# Polar metabolites (HILIC, positive mode) in plasma of young and adult male C57BL/6 mice on chow or a 60% fat diet

Male C57BL/6 mice were sampled as young or adult animals on standard chow, or as adults after ten weeks on a 60% fat diet. Plasma was collected after a short fast at three times of day on different days. Polar metabolites were taken from the aqueous phase of an automated liquid–liquid extraction and measured by HILIC LC-MS in positive ion mode. Chow is grain-based, while the high-fat diet is a purified formulation that contains few plant compounds.

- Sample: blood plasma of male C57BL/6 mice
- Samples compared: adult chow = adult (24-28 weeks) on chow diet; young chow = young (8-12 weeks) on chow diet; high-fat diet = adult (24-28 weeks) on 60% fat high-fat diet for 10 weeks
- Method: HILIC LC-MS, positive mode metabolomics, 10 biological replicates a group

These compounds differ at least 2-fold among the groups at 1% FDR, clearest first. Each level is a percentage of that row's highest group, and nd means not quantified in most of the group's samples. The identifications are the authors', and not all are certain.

| name | adult chow | young chow | high-fat diet |
| --- | --- | --- | --- |
| Trigonelline | 81 | 100 | 1 |
| N-Acetylhistamine | 66 | 100 | 8 |
| Hippuric acid | 100 | 7 | 6 |
| Indole-3-carboxylic acid | 95 | 100 | 11 |
| N-Acetylserine | 92 | 100 | 24 |
| N6-Carboxymethyllysine | 100 | 86 | 17 |
| Alanyl-glutamine | 20 | 19 | 100 |
| Pipecolic acid | 100 | 96 | 28 |
| Xanthurenic acid | 70 | 100 | 27 |
| N-Acetylaspartic acid | 100 | 90 | 29 |
| S-Methylcysteine | 48 | 38 | 100 |
| Kynurenic acid | 76 | 100 | 32 |
| 5,6-Dihydro-6-methyluracil | 97 | 100 | 41 |
| Quinolinic acid | 69 | 100 | 22 |
| cAMP | 67 | 100 | 41 |
| Creatine | 97 | 100 | 38 |
| Ureidopropionic acid | 41 | 39 | 100 |
| Adenosine | 46 | 100 | 38 |

Trigonelline, a plant alkaloid, and N-acetylhistamine are detected in both chow groups but fall to trace levels on the high-fat diet, as expected for a purified diet that lacks plant material. Hippuric acid, a host–microbe product of dietary aromatic compounds, is highest in the adult chow group and much lower in both the young and high-fat groups. Alanyl-glutamine, S-methylcysteine and ureidopropionic acid peak in the high-fat group.